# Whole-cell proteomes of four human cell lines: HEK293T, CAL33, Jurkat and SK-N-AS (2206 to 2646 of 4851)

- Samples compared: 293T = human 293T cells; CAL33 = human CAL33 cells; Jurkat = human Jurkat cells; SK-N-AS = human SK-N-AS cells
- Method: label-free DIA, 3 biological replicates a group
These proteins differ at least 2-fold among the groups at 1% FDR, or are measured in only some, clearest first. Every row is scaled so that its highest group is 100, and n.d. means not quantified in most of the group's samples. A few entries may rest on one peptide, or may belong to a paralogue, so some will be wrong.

| gene | 293T | CAL33 | Jurkat | SK-N-AS |
| --- | --- | --- | --- | --- |
| EXO1 | 100 | 25 | 48 | 43 |
| FRG1 | 36 | 39 | 100 | 45 |
| MANF | 49 | 33 | 100 | 69 |
| AP1G2 | 32 | 100 | 77 | 51 |
| HMGB1 | 52 | 28 | 100 | 56 |
| TRADD | 28 | 90 | 50 | 100 |
| TMEM51 | 12 | 90 | n.d. | 100 |
| GRHL2 | n.d. | 100 | 8 | 16 |
| OXSR1 | 35 | 35 | 100 | 40 |
| RABEP2 | 36 | 100 | 51 | 53 |
| PARD3 | 60 | 100 | 36 | 87 |
| NR2F2 | 100 | 63 | 12 | 26 |
| HOOK1 | 100 | 100 | n.d. | 28 |
| GPD2 | 22 | 100 | 11 | 41 |
| SMARCC2 | 35 | 80 | 35 | 100 |
| NRN1 | 22 | n.d. | 22 | 100 |
| SMAP2 | 76 | 36 | 76 | 100 |
| P4HA2 | 67 | 100 | 11 | 53 |
| GDPGP1 | 100 | 26 | 62 | 49 |
| OGT | 100 | 51 | 41 | 62 |
| THSD4 | n.d. | 16 | n.d. | 100 |
| GCAT | 73 | 18 | 100 | 25 |
| CDC45 | 97 | 41 | 100 | 35 |
| SIPA1 | 60 | 26 | 100 | 72 |
| CRYBG3 | 24 | 100 | 35 | 26 |
| ANO10 | 100 | 58 | 27 | 60 |
| RAB11FIP1 | 100 | 73 | 91 | 31 |
| LSM1 | 56 | 31 | 45 | 100 |
| TIPIN | 100 | 33 | 93 | 39 |
| PSRC1 | 100 | 81 | 46 | 25 |
| FUCA1 | 100 | 37 | 82 | 27 |
| IPO9 | 44 | 50 | 33 | 100 |
| CETN3 | 48 | 25 | 100 | 32 |
| TACC1 | 38 | 99 | 100 | 39 |
| TMEM167A | 28 | 31 | 50 | 100 |
| GINS1 | 100 | 42 | 79 | 36 |
| RAD23B | 46 | 100 | 37 | 54 |
| SCAMP4 | 92 | 69 | 29 | 100 |
| UBXN1 | 63 | 61 | 36 | 100 |
| CLASP2 | 70 | 37 | 100 | 40 |
| ZHX2 | 100 | 81 | 73 | 29 |
| CLMN | 52 | 100 | 54 | 21 |
| PDLIM4 | 28 | 100 | 49 | 62 |
| SPEN | 100 | 37 | 64 | 39 |
| TXNL1 | 40 | 38 | 62 | 100 |
| GNA13 | 56 | 39 | 64 | 100 |
| TIMP1 | 20 | 31 | n.d. | 100 |
| KTN1 | 40 | 85 | 39 | 100 |
| DHX32 | 17 | 100 | n.d. | 76 |
| YRDC | 75 | 32 | 100 | 65 |
| AGAP3 | 100 | 44 | 29 | 94 |
| DCLK1 | 18 | 17 | n.d. | 100 |
| FARP1 | 100 | 12 | n.d. | 56 |
| GLI3 | 70 | 100 | 18 | 54 |
| SFXN4 | 100 | 39 | 32 | 31 |
| SLC39A14 | 67 | 63 | 24 | 100 |
| UGP2 | 41 | 89 | 50 | 100 |
| ITPKB | n.d. | 15 | 34 | 100 |
| ZNF316 | 27 | 100 | 46 | 74 |
| RAB11FIP5 | 68 | 100 | 30 | 39 |
| PEX11B | 33 | 37 | 87 | 100 |
| NLRX1 | 100 | 95 | 58 | 35 |
| TXNDC12 | 43 | 66 | 46 | 100 |
| XXYLT1 | 61 | 76 | 24 | 100 |
| RAB38 | 26 | 100 | 14 | 19 |
| DARS2 | 100 | 51 | 31 | 54 |
| RIT1 | 24 | 78 | 100 | 39 |
| ASAP2 | 27 | 100 | 36 | 59 |
| ATP2A2 | 36 | 100 | 40 | 54 |
| TFRC | 37 | 100 | 60 | 59 |
| GABARAP | 51 | 40 | 100 | 28 |
| DAPK3 | 42 | 100 | 32 | 68 |
| GLUD1 | 44 | 100 | 53 | 43 |
| TWSG1 | 76 | 100 | 36 | 68 |
| CLPTM1L | 37 | 36 | 100 | 67 |
| EDRF1 | 100 | 33 | 47 | 46 |
| PBXIP1 | 29 | 30 | 36 | 100 |
| ATP2B4 | 35 | 61 | 100 | 46 |
| MADD | 27 | 56 | 100 | 65 |
| TTPAL | 40 | 100 | 38 | 64 |
| ESS2 | 100 | 35 | 43 | 35 |
| HGFAC | n.d. | 100 | 16 | n.d. |
| SLA | n.d. | 16 | 100 | n.d. |
| GPRIN1 | 100 | 29 | 28 | 92 |
| USP9X | 100 | 55 | 37 | 62 |
| PEX7 | 100 | 38 | 83 | 9 |
| ARL6IP4 | 54 | 31 | 100 | 55 |
| MFGE8 | 91 | 52 | 100 | 34 |
| ESD | 71 | 37 | 100 | 45 |
| PTBP3 | 31 | 100 | 31 | 40 |
| ZZEF1 | 74 | 63 | 100 | 30 |
| TIMM8A | 100 | 46 | 36 | 68 |
| MRM1 | 25 | 54 | 69 | 100 |
| MSMO1 | 34 | 100 | 78 | 91 |
| PGK2 | 30 | 34 | 100 | 26 |
| FYN | 39 | 100 | 32 | 51 |
| NCOA3 | 41 | 100 | 38 | 35 |
| PLCD3 | 95 | 100 | 9 | 86 |
| CYFIP1 | 44 | 100 | 47 | 83 |
| TNRC18 | 55 | 100 | 56 | 19 |
| SCRIB | 67 | 100 | 41 | 88 |
| ABHD17B | 28 | 32 | 100 | 22 |
| DUS3L | 63 | 35 | 100 | 43 |
| TMEM128 | 26 | 37 | 48 | 100 |
| SPINT1 | n.d. | 100 | 14 | n.d. |
| RAB39B | 100 | 9 | 93 | 9 |
| STT3B | 38 | 41 | 100 | 37 |
| WIPF1 | 25 | 92 | 65 | 100 |
| WAPL | 98 | 41 | 100 | 64 |
| AGPAT1 | 51 | 29 | 89 | 100 |
| THOC3 | 100 | 44 | 92 | 39 |
| KDM2A | 55 | 89 | 100 | 36 |
| CTDP1 | 54 | 41 | 100 | 83 |
| TUBD1 | 100 | 17 | 55 | 21 |
| CPNE1 | 32 | 45 | 48 | 100 |
| HEATR3 | 100 | 31 | 61 | 60 |
| SCEL | 7 | 100 | 7 | 10 |
| SLC39A6 | 100 | 32 | 70 | 59 |
| MAFG | 23 | 38 | 98 | 100 |
| FAM3A | 100 | 45 | 26 | 17 |
| DICER1 | 100 | 76 | 55 | 37 |
| ABCD1 | 26 | 100 | 51 | 95 |
| ARFGEF1 | 38 | 100 | 73 | 61 |
| CCDC90B | 33 | 59 | 100 | 97 |
| PRUNE1 | 44 | 36 | 46 | 100 |
| ACTR8 | 100 | 33 | 59 | 39 |
| MCM4 | 65 | 47 | 100 | 43 |
| MMAA | 16 | 31 | 100 | 55 |
| ASRGL1 | 58 | 22 | 100 | 22 |
| POGK | 67 | 50 | 24 | 100 |
| OGA | 100 | 63 | 39 | 40 |
| USP20 | 32 | 22 | 100 | 23 |
| RPAIN | 34 | 19 | 100 | 32 |
| EIF2AK2 | 44 | 100 | 34 | 68 |
| H1-0 | 58 | 100 | 30 | 55 |
| ARHGAP11A | 39 | 30 | 100 | 61 |
| STX7 | 80 | 58 | 100 | 34 |
| TMEM131L | 37 | 26 | 100 | 37 |
| ALDOA | 44 | 100 | 49 | 47 |
| CCT5 | 70 | 62 | 100 | 41 |
| RNH1 | 37 | 100 | 55 | 62 |
| NTAQ1 | 23 | 55 | 69 | 100 |
| TUBA1C | 50 | 100 | 37 | 31 |
| BET1L | 27 | 59 | 50 | 100 |
| RFWD3 | 65 | 87 | 100 | 29 |
| RAVER2 | 100 | 81 | 40 | 30 |
| CLTC | 69 | 42 | 63 | 100 |
| MRPL15 | 81 | 100 | 35 | 69 |
| TRIP11 | 48 | 100 | 42 | 75 |
| FER | 45 | 45 | 100 | 20 |
| TNFAIP3 | 13 | 44 | 100 | n.d. |
| CYRIB | 32 | 100 | 83 | 62 |
| PRKCQ | 12 | 15 | 100 | 10 |
| MRTFB | 35 | 100 | 45 | 47 |
| ACBD3 | 84 | 54 | 41 | 100 |
| AKT3 | 100 | 29 | 14 | 86 |
| SH2D5 | 13 | 100 | n.d. | n.d. |
| RUVBL1 | 58 | 68 | 39 | 100 |
| CCDC88A | 64 | 27 | 57 | 100 |
| IGFBP7 | n.d. | 100 | n.d. | 12 |
| UBN2 | 100 | 49 | 22 | 59 |
| AUP1 | 51 | 76 | 33 | 100 |
| SKA1 | 67 | 22 | 100 | 55 |
| GSTT2B | n.d. | 22 | n.d. | 100 |
| HSP90B1 | 38 | 51 | 43 | 100 |
| CBLB | 29 | 100 | 34 | 59 |
| DVL1 | 69 | 100 | 30 | 28 |
| NUMB | 66 | 73 | 38 | 100 |
| PCMT1 | 100 | 66 | 65 | 35 |
| NCOR1 | 64 | 63 | 100 | 37 |
| GTSE1 | 100 | 45 | 100 | 35 |
| TMBIM1 | n.d. | 100 | n.d. | 22 |
| PTER | 61 | 13 | 100 | 13 |
| SENP7 | 24 | 44 | 100 | 46 |
| GALNT13 | 9 | n.d. | n.d. | 100 |
| TMEM208 | 15 | 35 | 46 | 100 |
| RNF2 | 100 | 37 | 58 | 79 |
| FYTTD1 | 33 | 70 | 100 | 45 |
| SCO2 | 100 | 23 | 21 | 17 |
| BCL7A | 46 | 12 | 100 | 27 |
| GNG5 | 78 | 26 | 100 | 48 |
| CHMP7 | 40 | 31 | 82 | 100 |
| CWF19L2 | 100 | 55 | 57 | 30 |
| MLEC | 38 | 52 | 78 | 100 |
| ACYP2 | 23 | 59 | 100 | 47 |
| CD36 | 16 | n.d. | n.d. | 100 |
| ANGEL1 | 100 | 26 | 34 | 14 |
| TTF2 | 95 | 78 | 100 | 39 |
| TMOD3 | 37 | 100 | 62 | 75 |
| PNMA1 | 100 | 29 | 13 | 45 |
| RNF25 | 85 | 90 | 34 | 100 |
| SLC25A12 | 35 | 100 | 54 | 49 |
| ALKBH3 | 79 | 57 | 100 | 27 |
| ERCC8 | 100 | 26 | 73 | 75 |
| COL4A1 | 57 | 100 | 18 | 78 |
| WDFY1 | 40 | 100 | 36 | 64 |
| DIP2B | 39 | 100 | 44 | 42 |
| HACD2 | 26 | 100 | 29 | 27 |
| DCAKD | 100 | 34 | 74 | 82 |
| KNSTRN | 73 | 48 | 100 | 35 |
| DNM1L | 56 | 97 | 43 | 100 |
| APOL3 | n.d. | 100 | 21 | 25 |
| IKZF1 | 48 | 31 | 100 | 12 |
| FANCA | 100 | 84 | 63 | 25 |
| SRPRA | 53 | 100 | 37 | 71 |
| ERI1 | 42 | 38 | 99 | 100 |
| CHD1L | 92 | 42 | 100 | 91 |
| ZC3HAV1 | 43 | 100 | 60 | 42 |
| GOLGA4 | 65 | 100 | 71 | 35 |
| SPPL2B | 26 | 51 | 100 | 43 |
| HMGA2 | 100 | 71 | n.d. | 21 |
| UBE3A | 41 | 64 | 100 | 71 |
| ALDH1A2 | 100 | 23 | 46 | 10 |
| KIF2C | 55 | 43 | 100 | 40 |
| GYG1 | 45 | 100 | 29 | 41 |
| CUL7 | 100 | 88 | 28 | 95 |
| PSTPIP2 | 78 | 37 | 35 | 100 |
| LHX1/LHX5 | 15 | 21 | n.d. | 100 |
| SESN3 | 55 | 100 | 13 | n.d. |
| GLO1 | 100 | 40 | 40 | 59 |
| SH2B1 | 100 | 94 | 28 | 99 |
| DCXR | 100 | 31 | 75 | 49 |
| USP15 | 85 | 82 | 43 | 100 |
| KBTBD11 | 13 | n.d. | 100 | 38 |
| ACSF2 | 46 | 38 | 100 | 70 |
| UMAD1 | 33 | 69 | 32 | 100 |
| IFT22 | 100 | 79 | 35 | 86 |
| TCF3 | 33 | 35 | 100 | 52 |
| PAK4 | 82 | 100 | 39 | 71 |
| MAVS | 41 | 100 | 38 | 54 |
| ANXA8L1 | 17 | 100 | 20 | 7 |
| NUDT16 | 98 | 80 | 29 | 100 |
| DPP9 | 55 | 100 | 39 | 86 |
| YTHDF3 | 53 | 100 | 41 | 68 |
| PLCB1 | 27 | n.d. | 39 | 100 |
| PDS5B | 39 | 54 | 100 | 67 |
| LRRN4 | 11 | 51 | 9 | 100 |
| DEPDC1 | 100 | 52 | n.d. | 19 |
| ZYG11B | 100 | 83 | 30 | 81 |
| PLAU | n.d. | 100 | 20 | 10 |
| TPI1 | 90 | 100 | 39 | 94 |
| NDE1 | 42 | 100 | 72 | 42 |
| LCOR | 100 | 47 | 57 | 27 |
| SLC38A2 | 35 | 100 | 52 | 48 |
| SH3GLB1 | 75 | 56 | 39 | 100 |
| CYB5A | 74 | 67 | 31 | 100 |
| USP25 | 62 | 100 | 29 | 31 |
| PPT2 | 100 | 24 | 94 | 48 |
| SRR | 100 | 29 | n.d. | 13 |
| RGS14 | 12 | 22 | 100 | n.d. |
| KCNJ10 | 33 | 27 | 100 | 38 |
| APMAP | 44 | 80 | 39 | 100 |
| TGFBI | 10 | 100 | 16 | 11 |
| ERLIN1 | 34 | 59 | 41 | 100 |
| ZFP36L2 | 55 | 100 | 41 | 34 |
| ZDHHC13 | 27 | 100 | 50 | 38 |
| TXNL4A | 75 | 32 | 100 | 73 |
| CKAP2 | 100 | 35 | 69 | 41 |
| COL18A1 | 77 | 100 | 24 | 54 |
| DECR1 | 43 | 100 | 63 | 89 |
| MTMR9 | 39 | 29 | 46 | 100 |
| PPT1 | 50 | 37 | 88 | 100 |
| ESRP2 | 26 | 100 | 13 | 24 |
| SNAP47 | 100 | 33 | 19 | 47 |
| PANK4 | 100 | 64 | 37 | 40 |
| NOB1 | 100 | 82 | 76 | 32 |
| PTPRS | 44 | 100 | 34 | 83 |
| NFIX | 27 | 100 | 36 | 73 |
| FANCI | 99 | 41 | 100 | 54 |
| GGACT | 64 | 24 | 53 | 100 |
| WARS1 | 43 | 100 | 39 | 50 |
| TACC2 | 29 | 100 | 41 | 34 |
| NSF | 100 | 40 | 69 | 88 |
| EHHADH | 34 | 100 | n.d. | 81 |
| MYL6B | 36 | 28 | 60 | 100 |
| RFK | 100 | 36 | 72 | 35 |
| MTFR1 | 38 | 100 | 27 | 24 |
| OXSM | 77 | 33 | 100 | 36 |
| SVIP | 37 | n.d. | 65 | 100 |
| PTPRC | 21 | 11 | 100 | 53 |
| ITPKC | 36 | 100 | 31 | 65 |
| SYNGR2 | 55 | 100 | 45 | 29 |
| CES2 | 16 | 100 | 23 | 30 |
| WDFY3 | 74 | 82 | 24 | 100 |
| SUMF1 | 40 | 68 | 33 | 100 |
| CIB1 | 29 | 67 | 100 | 30 |
| FAM110A | 12 | 100 | 46 | n.d. |
| DZIP3 | 100 | n.d. | 13 | n.d. |
| KHDRBS3 | 45 | 14 | 73 | 100 |
| ARID3A | 100 | 41 | 87 | 16 |
| ZFHX4 | 100 | 27 | 11 | 67 |
| ARHGEF7 | 36 | 59 | 100 | 67 |
| TYW3 | 31 | 30 | 82 | 100 |
| STAU2 | 52 | 41 | 100 | 53 |
| DCP2 | 91 | 25 | 100 | 28 |
| CDKN2AIPNL | 29 | 92 | 40 | 100 |
| RND3 | 25 | 100 | 23 | 12 |
| VWA1 | 24 | 100 | n.d. | n.d. |
| ARL3 | 56 | 48 | 44 | 100 |
| MAP3K6 | 13 | 100 | n.d. | 23 |
| ABHD6 | 41 | 100 | 30 | 25 |
| OBI1 | 100 | 32 | 69 | 32 |
| UNC5C | 19 | 26 | 14 | 100 |
| VIPAS39 | 40 | 51 | 84 | 100 |
| OLA1 | 70 | 100 | 40 | 67 |
| BAZ2A | 75 | 100 | 37 | 48 |
| CPD | 89 | 100 | 42 | 50 |
| HMGA1 | 33 | 100 | 61 | 66 |
| TANC2 | 58 | 100 | 30 | 46 |
| ACTN4 | 100 | 22 | 47 | 19 |
| TIMMDC1 | 77 | 77 | 37 | 100 |
| NRBP1 | 52 | 96 | 40 | 100 |
| MAP2K7 | 100 | 51 | 82 | 38 |
| UNK | 60 | 30 | 68 | 100 |
| HTRA1 | 23 | 48 | 16 | 100 |
| AKR1B1 | 92 | 34 | 75 | 100 |
| SENP8 | 100 | 13 | 50 | 25 |
| CLTB | 54 | 100 | 57 | 34 |
| UNC93B1 | 27 | 100 | 38 | 43 |
| SAMD4B | 92 | 81 | 36 | 100 |
| MCM5 | 65 | 51 | 100 | 44 |
| PERP | 17 | 100 | n.d. | n.d. |
| KIF13A | 32 | 100 | 37 | 82 |
| NECTIN4 | n.d. | 100 | n.d. | 14 |
| USP5 | 50 | 100 | 44 | 100 |
| BCL2L13 | 45 | 100 | 38 | 88 |
| TCEAL1 | 100 | 47 | 15 | 57 |
| IER3IP1 | 37 | 37 | 61 | 100 |
| ACP6 | 100 | 19 | 24 | 46 |
| GLMN | 100 | 41 | 43 | 33 |
| RREB1 | 57 | 100 | 98 | 34 |
| BRPF1 | 82 | 27 | 100 | 29 |
| FSHR | 100 | 15 | 79 | 62 |
| GBP3 | 14 | 100 | 35 | n.d. |
| LRRC20 | 74 | 18 | 100 | 86 |
| TUSC3 | n.d. | 21 | 100 | 66 |
| RBBP9 | 44 | 50 | 39 | 100 |
| IFT52 | 100 | 52 | 22 | 41 |
| KIFAP3 | 54 | 83 | 31 | 100 |
| RPS6KA3 | 55 | 100 | 40 | 96 |
| AGPAT4 | 100 | 30 | n.d. | 14 |
| ZBTB14 | 42 | 25 | 100 | 40 |
| AFG2A | 46 | 44 | 73 | 100 |
| EXOG | 100 | 28 | 88 | 23 |
| TSPYL2 | 100 | 34 | 61 | 30 |
| USP9Y | 100 | 71 | 39 | 64 |
| FOXO3B | 100 | 22 | 61 | 16 |
| PPID | 62 | 40 | 64 | 100 |
| ARHGEF40 | 10 | 12 | 13 | 100 |
| LPIN1 | 19 | 36 | 50 | 100 |
| YKT6 | 35 | 73 | 38 | 100 |
| NAGLU | 88 | 47 | 29 | 100 |
| TBCC | 75 | 76 | 36 | 100 |
| MMACHC | 100 | 32 | 23 | 57 |
| PEDS1 | 10 | 100 | 19 | 19 |
| RUFY3 | 70 | 30 | 100 | 54 |
| TXLNG | 100 | 71 | 60 | 39 |
| KNTC1 | 77 | 38 | 51 | 100 |
| HMGN4 | 30 | 30 | 100 | 38 |
| NEK4 | 100 | 37 | 68 | 41 |
| WDR62 | 78 | 62 | 100 | 36 |
| NAT14 | 61 | 28 | 100 | 74 |
| SORD | 48 | 40 | 100 | 72 |
| GAPDH | 37 | 97 | 100 | 89 |
| LHFPL2 | n.d. | 14 | n.d. | 100 |
| KDM1A | 45 | 51 | 100 | 55 |
| MCM7 | 66 | 46 | 100 | 44 |
| GRAMD4 | n.d. | 33 | 100 | 14 |
| UBTF | 76 | 42 | 100 | 71 |
| WEE1 | 40 | 29 | 100 | 23 |
| RBPMS | 31 | 99 | n.d. | 100 |
| BRI3BP | 38 | 35 | 100 | 38 |
| CTDSPL2 | 37 | 44 | 100 | 37 |
| TPT1 | 40 | 100 | 41 | 79 |
| RBM3 | 80 | 32 | 100 | 38 |
| POFUT1 | 50 | 79 | 33 | 100 |
| USP8 | 38 | 83 | 56 | 100 |
| GOLGA2 | 43 | 100 | 40 | 60 |
| CZIB | 63 | 42 | 100 | 92 |
| AP3B2 | 38 | 87 | 40 | 100 |
| PRCP | 66 | 36 | 100 | 59 |
| TRAF7 | 31 | 100 | 20 | 31 |
| GEMIN6 | 100 | 32 | 34 | 63 |
| DHX37 | 100 | 36 | 84 | 74 |
| AK2 | 100 | 48 | 40 | 46 |
| PLIN2 | 25 | 72 | 20 | 100 |
| RPA3 | 100 | 41 | 89 | 58 |
| RAB18 | 38 | 75 | 60 | 100 |
| BLVRA | 45 | 98 | 45 | 100 |
| CAND2 | 100 | n.d. | 69 | 30 |
| PPM1A | 41 | 47 | 100 | 71 |
| LMAN1 | 60 | 41 | 94 | 100 |
| SEC23B | 41 | 98 | 55 | 100 |
| DHX38 | 73 | 72 | 43 | 100 |
| ARL6IP1 | 53 | 100 | 38 | 46 |
| CDC42BPB | 50 | 71 | 19 | 100 |
| ARHGAP5 | 58 | 78 | 34 | 100 |
| ALDH16A1 | 39 | 100 | 53 | 96 |
| TMEM237 | 38 | 69 | 32 | 100 |
| SELENOT | 26 | 100 | 17 | 35 |
| FAM76B | 34 | 42 | 100 | 22 |
| CRTC1 | 100 | 31 | 64 | 83 |
| AASDHPPT | 100 | 58 | 87 | 40 |
| TTI2 | 37 | 64 | 89 | 100 |
| CAMK2G | 38 | 100 | 59 | 59 |
| OFD1 | 100 | 79 | 20 | 40 |
| WASF2 | 35 | 100 | 79 | 81 |
| CPS1 | 51 | 64 | 16 | 100 |
| RNF13 | 25 | 100 | 64 | 51 |
| LANCL1 | 40 | 38 | 100 | 76 |
| FAM98A | 100 | 46 | 38 | 84 |
| NBAS | 38 | 49 | 100 | 49 |
| AP3B1 | 52 | 100 | 39 | 100 |
| ATPAF2 | 71 | 92 | 100 | 29 |
| RPA1 | 83 | 43 | 100 | 38 |
| PEX19 | 100 | 40 | 74 | 93 |
| RAB4B | 13 | 32 | 100 | 44 |
| CENPK | 100 | 39 | 78 | 31 |
| KIAA1671 | 56 | 100 | 20 | 90 |
| SMIM26 | 100 | 84 | 33 | 23 |
| SNX16 | 30 | 94 | 74 | 100 |
| FLI1 | 19 | 9 | 100 | 29 |
| ZC3HAV1L | 87 | 28 | 100 | 93 |
| CPOX | 87 | 100 | 39 | 68 |
| ARRB1 | 88 | 26 | 100 | 97 |
| POLM | 21 | 34 | 100 | 42 |
| PTGES2 | 36 | 100 | 39 | 49 |
| EPS8L1 | n.d. | 100 | 15 | n.d. |
| DDHD1 | 70 | 29 | 100 | 68 |
| CERK | 38 | 21 | 100 | 34 |
| ATXN2 | 84 | 62 | 38 | 100 |
| EIF6 | 42 | 100 | 57 | 61 |
| DENND4C | 84 | 100 | 48 | 31 |
| EFR3A | 40 | 100 | 42 | 29 |
| GALNT2 | 41 | 66 | 100 | 91 |
| CEP41 | 51 | 39 | 42 | 100 |
| PDZRN3 | 14 | n.d. | 37 | 100 |
| SKA3 | 58 | 31 | 100 | 43 |
| PELI2 | 11 | n.d. | 100 | 21 |
| KANSL2 | 40 | 35 | 100 | 47 |
| AGK | 100 | 43 | 57 | 96 |